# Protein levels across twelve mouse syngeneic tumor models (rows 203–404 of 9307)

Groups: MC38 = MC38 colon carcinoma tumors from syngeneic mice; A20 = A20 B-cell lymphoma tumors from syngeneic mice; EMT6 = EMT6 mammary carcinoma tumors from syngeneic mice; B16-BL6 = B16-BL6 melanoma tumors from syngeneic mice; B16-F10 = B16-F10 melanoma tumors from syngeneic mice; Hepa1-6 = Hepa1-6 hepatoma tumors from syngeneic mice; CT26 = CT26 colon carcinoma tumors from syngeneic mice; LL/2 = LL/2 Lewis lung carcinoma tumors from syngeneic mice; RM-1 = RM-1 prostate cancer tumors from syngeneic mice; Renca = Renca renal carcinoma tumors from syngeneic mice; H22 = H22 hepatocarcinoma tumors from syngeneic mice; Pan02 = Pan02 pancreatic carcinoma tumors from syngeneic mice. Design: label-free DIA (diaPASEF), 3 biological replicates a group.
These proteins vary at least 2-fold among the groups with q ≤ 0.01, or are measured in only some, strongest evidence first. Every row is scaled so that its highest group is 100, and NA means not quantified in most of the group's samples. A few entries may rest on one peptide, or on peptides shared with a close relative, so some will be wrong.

gene,name,MC38,A20,EMT6,B16-BL6,B16-F10,Hepa1-6,CT26,LL/2,RM-1,Renca,H22,Pan02
H2-Aa,"H-2 class II histocompatibility antigen, A-D alpha chain",11,100,3,<1,1,9,3,11,2,13,12,14
Lrp1,Prolow-density lipoprotein receptor-related protein 1,39,4,100,26,15,25,70,69,39,31,16,85
Srxn1,Sulfiredoxin-1,16,2,60,25,6,16,20,23,22,100,14,13
Sphk1,Sphingosine kinase 1,7,2,81,4,9,17,3,3,8,100,16,61
Lclat1,Lysocardiolipin acyltransferase 1,66,17,14,57,92,11,100,42,54,4,16,35
Me1,NADP-dependent malic enzyme,35,3,36,34,9,100,17,19,10,40,15,55
Plaur,Urokinase plasminogen activator surface receptor,47,4,44,4,4,27,72,24,100,8,84,20
Wls,Protein wntless homolog,41,3,100,37,69,3,14,56,35,26,12,82
Pglyrp1,Peptidoglycan recognition protein 1,4,3,100,<1,<1,97,18,9,7,24,72,24
Ptgfrn,Prostaglandin F2 receptor negative regulator,58,5,100,8,6,43,49,57,60,4,11,99
Cyp2s1,Cytochrome P450 2S1,NA,NA,7,NA,NA,100,<1,<1,1,2,2,3
Thbs3,Thrombospondin-3,41,2,58,16,15,24,12,22,22,43,38,100
Ubqln2,Ubiquilin-2,65,14,29,4,9,32,28,32,45,24,100,30
Tagln3,Transgelin-3,5,5,20,4,2,100,15,8,42,39,97,14
Ngp,Neutrophilic granule protein,3,2,100,<1,1,8,26,10,10,28,100,23
Cyb5a,Cytochrome b5,6,6,16,72,100,10,12,10,8,11,4,8
Fn1,Fibronectin,48,5,44,8,8,92,9,6,8,3,12,100
Sorcs2,VPS10 domain-containing receptor SorCS2,13,NA,5,2,4,4,2,6,3,2,4,100
H2-Ab1,"H-2 class II histocompatibility antigen, A beta chain",15,100,3,<1,1,9,4,12,2,14,12,16
Fah,Fumarylacetoacetase,3,5,100,38,15,22,32,24,18,64,21,13
Antxr1,Anthrax toxin receptor 1,29,3,43,51,38,16,22,10,28,5,15,100
Ly9,T-lymphocyte surface antigen Ly-9,10,100,5,2,2,3,24,12,2,5,5,7
Sqstm1,Sequestosome-1,14,4,8,100,44,5,6,7,10,12,6,6
Dock8,Dedicator of cytokinesis protein 8,17,100,27,3,4,10,43,14,9,25,16,36
Mgll,Monoglyceride lipase,1,5,1,100,17,2,2,2,1,1,1,1
Ltbp1,Latent-transforming growth factor beta-binding protein 1,24,6,52,7,6,5,67,33,61,8,7,100
Flnb,Filamin-B,36,12,62,11,6,100,51,18,30,15,58,83
Ampd3,AMP deaminase 3,4,3,19,6,4,5,6,9,3,100,10,13
Cda,Cytidine deaminase,55,NA,76,3,2,56,36,99,100,10,36,36
Ston1,Stonin-1,30,5,60,18,17,77,52,98,100,46,33,61
Abcb11,Bile salt export pump,10,8,4,5,5,21,100,8,6,1,1,7
Cdc42ep1,Cdc42 effector protein 1,18,4,77,27,12,38,31,24,46,49,17,100
Tpbg,Trophoblast glycoprotein,10,2,47,NA,2,5,80,14,100,23,38,46
Arsg,Arylsulfatase G,3,NA,4,100,98,12,2,8,4,5,4,8
Epdr1,Mammalian ependymin-related protein 1,19,3,25,54,100,4,2,17,42,2,11,37
Lgals1,Galectin-1,65,6,86,31,17,28,100,91,69,57,58,77
Atl1,Atlastin-1,16,3,8,85,100,4,4,17,22,7,6,22
Egfr,Epidermal growth factor receptor,7,5,44,11,7,40,6,15,18,14,78,100
As3mt,Arsenite methyltransferase,17,10,100,6,4,15,56,87,23,47,26,44
Ly75,Lymphocyte antigen 75,100,52,50,24,12,32,63,39,23,3,27,27
Rbpj,Recombining binding protein suppressor of hairless,25,10,40,7,5,21,100,42,19,16,38,18
Pls3,Plastin-3,20,7,56,13,4,100,53,22,35,25,38,97
Hgsnat,Heparan-alpha-glucosaminide N-acetyltransferase,27,3,13,35,100,14,16,29,10,25,9,17
Ptges,Prostaglandin E synthase,14,4,64,NA,3,3,100,82,53,2,58,8
Dock2,Dedicator of cytokinesis protein 2,23,100,23,3,3,14,11,20,7,13,17,35
Bcar3,Breast cancer anti-estrogen resistance protein 3 homolog,8,15,29,5,2,74,18,8,19,26,100,14
Gulp1,PTB domain-containing engulfment adapter protein 1,45,2,43,100,47,5,2,35,3,4,4,8
Pdk3,"[Pyruvate dehydrogenase (acetyl-transferring)] kinase isozyme 3, mitochondrial",38,69,55,100,70,6,74,67,38,7,6,34
Cav2,Caveolin-2,30,3,16,14,15,4,100,35,11,23,4,12
Fnbp1l,Formin-binding protein 1-like,16,3,45,14,11,100,4,35,74,19,47,33
Cpd,Carboxypeptidase D,68,4,26,74,100,41,30,30,21,51,14,33
Thbs2,Thrombospondin-2,2,1,45,2,3,19,13,10,4,5,14,100
Acp3,Prostatic acid phosphatase,32,NA,100,NA,NA,<1,NA,2,<1,82,<1,<1
Fkbp10,Peptidyl-prolyl cis-trans isomerase FKBP10,100,3,67,24,27,12,27,28,63,7,16,35
Mme,Neprilysin,11,<1,<1,12,2,2,NA,53,<1,100,5,5
Vcl,Vinculin,53,6,65,17,17,39,35,21,50,64,73,100
Lxn,Latexin,10,5,30,11,9,11,100,19,34,19,19,34
Ggcx,Vitamin K-dependent gamma-carboxylase,21,3,21,82,100,23,20,21,17,14,8,30
Sdc1,Syndecan-1,9,3,27,10,8,23,7,45,23,36,11,100
Smpdl3b,Acid sphingomyelinase-like phosphodiesterase 3b,11,5,50,5,4,7,16,47,12,100,29,10
Cd14,Monocyte differentiation antigen CD14,30,4,46,4,4,10,100,50,12,71,31,53
Ddr2,Discoidin domain-containing receptor 2,69,3,64,42,64,12,100,69,56,72,9,40
Galm,Galactose mutarotase,29,6,14,100,57,48,6,17,3,77,29,19
Prtn3,Myeloblastin,5,5,100,<1,2,8,21,15,10,18,84,25
S100a8,Protein S100-A8,4,4,100,<1,1,13,19,10,14,33,89,33
Fmnl2,Formin-like protein 2,16,6,41,45,37,100,27,20,47,6,11,42
Agrn,Agrin,8,5,30,26,23,100,12,29,24,32,14,15
Micall2,MICAL-like protein 2,24,5,73,27,18,52,43,76,100,48,54,49
Trip10,Cdc42-interacting protein 4,35,10,52,9,7,100,33,40,51,27,62,33
Sumf2,Inactive C-alpha-formylglycine-generating enzyme 2,90,4,52,76,100,61,9,69,78,35,46,92
Podxl,Podocalyxin,6,3,4,3,6,44,5,12,19,4,100,7
Krt7,"Keratin, type II cytoskeletal 7",<1,<1,<1,<1,1,100,<1,3,<1,<1,<1,4
Tagln2,Transgelin-2,21,24,41,6,4,100,36,47,54,55,74,82
Hnrnpll,Heterogeneous nuclear ribonucleoprotein L-like,63,6,64,59,54,77,62,84,100,55,55,63
Mcpt4,Mast cell protease 4,3,<1,6,1,1,100,18,1,2,NA,34,32
Camk2d,Calcium/calmodulin-dependent protein kinase type II subunit delta,36,5,68,31,35,39,78,44,87,100,43,53
Cnp,"2',3'-cyclic-nucleotide 3'-phosphodiesterase",8,100,8,3,5,5,4,7,7,5,10,10
Ahr,Aryl hydrocarbon receptor,8,6,50,6,9,35,40,6,16,6,5,100
Ncf1,Neutrophil cytosol factor 1,39,100,75,4,4,35,30,43,14,42,61,74
Pnpla6,Patatin-like phospholipase domain-containing protein 6,100,82,68,5,8,49,33,66,41,60,42,78
Cadm1,Cell adhesion molecule 1,6,3,26,89,100,28,57,16,14,2,9,7
S100a16,Protein S100-A16,22,3,24,26,16,30,17,100,67,15,4,25
Prkcb,Protein kinase C beta type,9,100,11,2,3,6,8,9,9,8,8,15
Eif2d,Eukaryotic translation initiation factor 2D,5,67,32,66,38,100,54,57,47,52,65,50
Palld,Palladin,8,3,73,4,4,33,7,5,22,15,17,100
Mgst3,"Glutathione S-transferase 3, mitochondrial",21,3,14,15,12,57,76,100,18,53,37,37
Plin3,Perilipin-3,17,5,21,47,35,41,15,30,40,100,25,22
Col18a1,Collagen alpha-1(XVIII) chain,5,5,36,15,14,45,11,26,24,20,7,100
Myof,Myoferlin,57,8,66,9,5,22,100,41,32,53,23,44
Enah,Protein enabled homolog,2,18,78,73,54,15,11,57,27,60,14,100
H6pd,GDH/6PGL endoplasmic bifunctional protein,9,4,15,11,9,9,9,11,16,100,9,26
Cth,Cystathionine gamma-lyase,NA,100,<1,6,7,<1,NA,1,4,8,3,<1
Cnn3,Calponin-3,15,3,100,45,45,73,33,22,100,28,71,27
Fabp5,Fatty acid-binding protein 5,27,40,7,100,30,51,6,20,10,4,11,12
Nrp2,Neuropilin-2,52,5,46,14,24,9,50,100,5,34,18,42
Clu,Clusterin,2,7,34,15,15,100,9,4,20,17,27,10
Aldoc,Fructose-bisphosphate aldolase C,4,24,57,34,32,18,4,8,27,100,30,14
Rpl39,Large ribosomal subunit protein eL39,65,47,27,17,11,1,19,63,100,37,2,3
Atp9a,Probable phospholipid-transporting ATPase IIA,7,6,27,56,100,31,5,4,3,98,9,6
Pde2a,"cGMP-dependent 3',5'-cyclic phosphodiesterase",6,5,12,4,4,100,6,17,8,6,11,9
Entpd5,Ectonucleoside triphosphate diphosphohydrolase 5,6,11,10,11,13,4,6,6,5,100,8,14
Adgra2,Adhesion G protein-coupled receptor A2,5,3,4,19,17,3,100,7,12,3,5,13
Enpp1,Ectonucleotide pyrophosphatase/phosphodiesterase family member 1,5,66,100,13,8,10,5,2,17,7,13,19
Aqp1,Aquaporin-1,11,2,20,10,29,4,100,22,3,9,5,27
Ppt2,Lysosomal thioesterase PPT2,25,6,11,77,100,25,19,22,29,5,22,15
Prkcd,Protein kinase C delta type,29,100,24,4,4,28,16,21,18,17,25,23
Ppm1l,Protein phosphatase 1L,30,9,36,47,42,5,78,100,35,4,31,24
Kifap3,Kinesin-associated protein 3,47,5,73,61,52,78,47,59,68,100,40,78
Ltf,Lactotransferrin,4,2,100,1,1,11,21,11,9,26,71,31
Dmxl2,DmX-like protein 2,8,8,8,100,97,7,8,8,4,24,8,10
Cyp39a1,24-hydroxycholesterol 7-alpha-hydroxylase,2,11,3,59,100,4,50,16,2,26,1,19
Itgal,Integrin alpha-L,21,100,26,2,4,12,19,19,8,13,27,23
Igf2bp1,Insulin-like growth factor 2 mRNA-binding protein 1,NA,NA,23,4,2,19,5,<1,100,4,<1,1
Nudt17,m7GpppN-mRNA hydrolase NUDT17,19,6,9,11,12,100,4,21,13,15,3,46
Ctsg,Cathepsin G,4,3,100,1,2,6,26,12,10,22,75,16
Spn,Leukosialin,6,12,25,3,2,3,100,6,10,32,15,57
Acy3,N-acyl-aromatic-L-amino acid amidohydrolase (carboxylate-forming),3,4,14,52,20,100,41,27,41,42,22,24
Itga7,Integrin alpha-7,3,3,11,5,7,19,3,21,5,100,4,20
Aox3,Aldehyde oxidase 3,17,3,38,2,1,15,30,13,10,100,17,32
Fkbp11,Peptidyl-prolyl cis-trans isomerase FKBP11,20,3,100,4,85,20,75,27,79,30,38,10
Niban1,Protein Niban 1,13,6,56,12,16,12,61,100,43,69,13,43
Sh3pxd2b,SH3 and PX domain-containing protein 2B,39,4,41,42,27,100,29,62,84,40,22,52
Ctbp2,C-terminal-binding protein 2,73,7,74,83,86,22,43,52,100,51,75,94
Glipr1,Glioma pathogenesis-related protein 1,27,50,100,3,3,15,66,40,48,34,14,57
Gstm3,Glutathione S-transferase Mu 3,3,6,89,28,19,28,17,32,34,100,12,44
Slc25a35,Solute carrier family 25 member 35,11,16,7,81,100,6,4,19,3,28,11,10
B4galnt1,"Beta-1,4 N-acetylgalactosaminyltransferase 1",24,86,77,4,7,100,56,22,32,73,28,66
Afap1,Actin filament-associated protein 1,6,4,100,27,20,11,27,34,51,54,91,25
Ptprc,Receptor-type tyrosine-protein phosphatase C,26,100,29,3,5,11,21,21,9,18,23,27
Nfkb2,Nuclear factor NF-kappa-B p100 subunit,19,100,25,9,5,27,25,8,12,10,10,17
Mical2,[F-actin]-monooxygenase MICAL2,18,4,21,9,7,52,38,9,25,20,28,100
Noct,Nocturnin,12,6,5,10,9,6,5,4,10,7,100,4
Casp12,Caspase-12,100,5,51,4,3,20,25,22,21,27,11,66
Pkp4,Plakophilin-4,37,4,14,51,100,58,36,30,26,20,24,17
Echdc2,"Enoyl-CoA hydratase domain-containing protein 2, mitochondrial",NA,40,100,55,28,50,2,8,14,44,7,39
Rap2b,Ras-related protein Rap-2b,17,5,17,92,100,8,24,24,21,9,11,21
Dbn1,Drebrin,25,4,100,20,30,25,7,6,17,5,19,43
Hid1,Protein HID1,52,4,9,11,9,100,8,8,13,90,18,21
Cpne8,Copine-8,26,4,68,5,6,8,6,4,6,100,7,12
Sntb1,Beta-1-syntrophin,2,2,33,100,68,27,NA,2,2,3,5,6
Kank2,KN motif and ankyrin repeat domain-containing protein 2,77,6,81,26,34,47,98,53,51,38,60,100
Gpx8,Probable glutathione peroxidase 8,61,4,100,43,51,21,86,51,62,6,26,77
Lbp,Lipopolysaccharide-binding protein,3,5,46,11,7,100,12,4,9,50,52,11
Msrb3,"Methionine-R-sulfoxide reductase B3, mitochondrial",29,4,74,20,6,100,18,8,19,41,12,96
Junb,Transcription factor JunB,21,14,44,5,5,52,44,12,100,15,29,25
Fads2,Acyl-CoA 6-desaturase,44,1,18,68,100,17,21,21,18,21,3,26
Tex2,Testis-expressed protein 2,12,5,10,100,71,7,16,26,18,19,9,9
Gstm5,Glutathione S-transferase Mu 5,15,5,81,91,61,43,6,37,63,100,14,29
Napsa,Napsin-A,4,100,14,6,3,6,9,6,6,80,14,6
Pgam5,"Serine/threonine-protein phosphatase PGAM5, mitochondrial",59,70,35,29,56,41,100,48,51,26,5,24
Fuca2,Plasma alpha-L-fucosidase,9,15,10,100,81,16,6,17,6,37,6,22
Gstm2,Glutathione S-transferase Mu 2,5,6,91,31,18,31,18,31,35,100,14,45
Irag2,"Inositol 1,4,5-triphosphate receptor associated 2",6,100,15,4,4,6,11,9,7,11,11,10
Pdgfrb,Platelet-derived growth factor receptor beta,15,6,100,10,9,10,31,21,17,5,7,88
Sorbs3,Vinexin,13,8,24,69,100,28,45,26,80,14,38,42
Myo5b,Unconventional myosin-Vb,17,14,23,70,100,13,14,15,5,19,12,13
Ikzf1,DNA-binding protein Ikaros,3,100,3,2,1,2,2,3,2,2,4,3
Jup,Junction plakoglobin,7,4,13,7,13,100,15,6,50,50,5,41
Anxa8,Annexin A8,37,2,21,2,1,25,100,<1,4,67,20,85
Gja1,Gap junction alpha-1 protein,25,7,100,7,12,10,31,36,21,4,20,16
Kank3,KN motif and ankyrin repeat domain-containing protein 3,5,5,79,6,7,10,7,29,7,100,9,15
Il16,Pro-interleukin-16,8,100,13,2,3,10,7,8,7,7,13,14
Slc4a7,Sodium bicarbonate cotransporter 3,21,74,37,26,33,50,66,48,52,5,100,42
Slc67a1,Solute carrier family 22 member 18,21,2,3,100,70,22,7,3,2,12,2,55
Fbln1,Fibulin-1,7,3,37,46,26,25,6,3,14,100,24,88
Arhgef40,Rho guanine nucleotide exchange factor 40,29,4,55,54,30,74,66,62,100,12,21,81
Glrx,Glutaredoxin-1,30,15,69,13,6,100,29,50,27,41,66,56
Fscn1,Fascin,44,4,100,26,7,10,33,74,41,12,13,15
Tnfaip8l2,Tumor necrosis factor alpha-induced protein 8-like protein 2,61,20,61,3,5,38,34,65,18,48,48,100
Ralgapa2,Ral GTPase-activating protein subunit alpha-2,8,5,9,14,14,100,7,8,8,11,8,12
Sorbs2,Sorbin and SH3 domain-containing protein 2,3,3,5,5,5,77,4,7,4,100,6,51
Creld1,Protein disulfide isomerase Creld1,17,7,10,83,100,7,5,9,42,98,7,18
Gsdmd,Gasdermin-D,36,30,95,11,6,57,62,49,83,100,47,100
Rbpms,RNA-binding protein with multiple splicing,10,5,6,29,31,76,33,22,54,100,22,9
Abcb1a,ATP-dependent translocase ABCB1,5,5,10,6,6,56,100,17,6,4,4,8
Ca9,Carbonic anhydrase 9,2,NA,41,88,100,NA,29,<1,4,NA,5,4
Isg20,Interferon-stimulated gene 20 kDa protein,27,17,78,4,5,100,10,18,64,10,52,38
Galnt7,N-acetylgalactosaminyltransferase 7,80,6,80,42,69,7,65,93,100,11,52,26
Lcp1,Plastin-2,48,100,59,12,4,44,33,45,18,37,69,82
Gstt1,Glutathione S-transferase theta-1,<1,2,20,1,1,5,<1,25,1,100,7,4
Arg1,Arginase-1,52,<1,28,2,1,75,15,21,15,2,100,23
Axl,Tyrosine-protein kinase receptor UFO,100,15,48,10,5,25,78,53,37,17,11,68
Ctnnd1,Catenin delta-1,22,7,44,51,73,92,42,26,100,44,34,57
Hddc2,5'-deoxynucleotidase HDDC2,45,76,41,61,51,5,51,39,41,100,44,31
Mthfd2,"Bifunctional methylenetetrahydrofolate dehydrogenase/cyclohydrolase, mitochondrial",64,49,34,100,91,6,79,26,29,89,55,16
Trim16,Tripartite motif-containing protein 16,19,8,42,4,4,100,45,13,90,26,89,43
Fads1,Acyl-CoA (8-3)-desaturase,100,10,46,29,39,24,54,22,31,44,4,23
Aph1c,Putative gamma-secretase subunit APH-1C,3,2,4,79,100,NA,2,3,NA,2,5,2
Zbtb20,Zinc finger and BTB domain-containing protein 20,25,90,16,38,43,100,23,11,11,70,4,53
Cul7,Cullin-7,83,5,14,92,65,9,50,61,100,8,17,56
Ncam1,Neural cell adhesion molecule 1,18,1,100,22,12,7,2,30,10,4,10,35
Was,Actin nucleation-promoting factor WAS,23,100,31,3,5,28,18,23,19,17,39,37
Eml2,Echinoderm microtubule-associated protein-like 2,4,25,32,48,34,100,22,43,71,52,89,49
Itgb7,Integrin beta-7,10,6,11,3,5,5,37,100,52,7,12,13
Itga6,Integrin alpha-6,16,8,13,19,21,100,80,23,41,6,80,24
Ldlrap1,Low density lipoprotein receptor adapter protein 1,20,6,49,17,13,70,22,52,61,35,100,24
Gvin1,Interferon-induced very large GTPase 1,37,4,4,7,10,83,5,34,23,4,5,100
Tktl1,Transketolase-like protein 1,16,19,21,67,100,6,15,17,8,10,12,15
Slc7a5,Large neutral amino acids transporter small subunit 1,24,27,18,16,30,3,31,10,8,27,100,4
Acsf3,"Malonate--CoA ligase ACSF3, mitochondrial",11,28,21,83,100,26,19,43,52,6,18,34
Sec14l2,SEC14-like protein 2,1,2,3,44,8,16,2,6,2,100,13,5
Dglucy,"D-glutamate cyclase, mitochondrial",19,7,92,47,15,51,61,28,12,49,12,100